== Acylcarnitines in human melanoma xenograft tumours from mice on control or ketogenic diets ==

Tumours from four human melanoma cell lines grown in immunocompromised mice were collected after feeding on a control diet or one of two ketogenic diets. One ketogenic diet was based on long-chain triglycerides and the other was supplemented with C8 and C10 medium-chain triglycerides. Tumour acylcarnitines, the carnitine esters that shuttle fatty acids into mitochondria, were quantified by targeted LC-MS/MS.

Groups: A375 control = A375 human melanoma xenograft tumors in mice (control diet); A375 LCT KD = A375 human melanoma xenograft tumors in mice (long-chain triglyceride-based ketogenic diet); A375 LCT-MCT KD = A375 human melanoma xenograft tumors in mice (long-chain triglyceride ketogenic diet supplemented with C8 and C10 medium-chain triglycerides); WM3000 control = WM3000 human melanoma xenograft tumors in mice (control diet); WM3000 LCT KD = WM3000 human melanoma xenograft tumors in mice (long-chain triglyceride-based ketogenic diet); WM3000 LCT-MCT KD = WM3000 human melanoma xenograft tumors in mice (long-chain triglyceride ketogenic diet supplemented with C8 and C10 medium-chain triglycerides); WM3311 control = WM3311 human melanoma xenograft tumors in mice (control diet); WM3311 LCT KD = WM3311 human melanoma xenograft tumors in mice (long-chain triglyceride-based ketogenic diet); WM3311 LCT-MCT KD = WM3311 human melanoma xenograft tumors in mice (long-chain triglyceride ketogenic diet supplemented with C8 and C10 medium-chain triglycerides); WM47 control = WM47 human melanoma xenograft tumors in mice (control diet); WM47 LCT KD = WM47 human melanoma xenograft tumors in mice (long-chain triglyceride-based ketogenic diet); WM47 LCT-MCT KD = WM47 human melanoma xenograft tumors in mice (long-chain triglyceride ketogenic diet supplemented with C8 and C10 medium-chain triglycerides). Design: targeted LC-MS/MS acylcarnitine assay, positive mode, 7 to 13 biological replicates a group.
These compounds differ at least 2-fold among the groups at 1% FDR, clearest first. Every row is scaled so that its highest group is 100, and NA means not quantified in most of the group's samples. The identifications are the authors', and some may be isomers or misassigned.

molecule	A375 control	A375 LCT KD	A375 LCT-MCT KD	WM3000 control	WM3000 LCT KD	WM3000 LCT-MCT KD	WM3311 control	WM3311 LCT KD	WM3311 LCT-MCT KD	WM47 control	WM47 LCT KD	WM47 LCT-MCT KD
CAR 5:1	8	6	6	4	2	2	100	77	79	6	8	8
Isobutyrylcarnitine	34	35	35	11	5	6	100	56	62	24	21	18
CAR 4:0;OH	10	27	26	15	77	87	8	28	27	14	100	71
CAR 10:0	10	11	10	51	47	100	15	15	19	27	33	39
CAR 16:1;OH	17	14	11	55	37	36	18	29	27	62	100	83
CAR 6:0;OH	12	19	23	65	69	93	14	19	23	63	100	94
CAR 8:0	17	16	14	86	71	100	24	22	31	53	55	56
CAR 12:0	16	17	14	86	87	100	27	31	29	56	70	57
CAR 4:0;DC	17	18	14	48	29	35	20	16	20	100	97	73
CAR 6:0	17	15	17	100	77	89	20	22	24	46	51	39
CAR 12:0;OH	18	18	15	51	58	68	15	29	24	53	100	79
Hydroxyoctadecenoic acid	21	19	15	45	33	34	19	31	29	65	100	88
CAR 18:1	21	16	16	68	44	45	42	40	54	100	100	99
Carnitine	16	17	19	56	46	58	37	31	30	93	100	88
CAR 14:0	25	25	19	100	92	95	47	53	60	85	90	76
CAR 16:0;OH	40	39	30	76	93	97	21	37	34	65	100	74
CAR 16:0	32	29	24	100	89	92	36	48	46	72	70	67
Tetradecadienoic acid	25	38	30	55	77	83	31	46	48	59	100	97
CAR 18:2	16	23	20	37	50	49	28	32	51	67	100	82
Isovalerylcarnitine	77	81	71	41	25	25	100	64	96	97	91	92
CAR 2:0	34	44	45	68	71	91	36	38	40	53	100	71
CAR 5:0	47	34	36	96	70	85	100	80	91	76	88	72
CAR 4:0	34	40	46	66	89	100	53	60	62	60	96	69
CAR 18:0;OH	55	68	52	73	95	100	31	54	49	69	93	79
CAR 3:0	33	43	35	84	65	92	70	50	56	63	100	71
CAR 20:4	34	33	37	62	64	67	30	39	48	66	100	100
CAR 18:0	59	60	46	71	100	71	37	61	61	90	84	79

Within each tumour line, hydroxybutyrylcarnitine (CAR 4:0;OH) is higher on both ketogenic diets than on the control diet. Tiglylcarnitine (CAR 5:1) and isobutyrylcarnitine, which come from branched-chain amino acid breakdown, are much higher in WM3311 tumours, while medium-chain acylcarnitines are higher in WM3000 tumours. Part of the signal may come from mouse stroma and blood within the xenografts.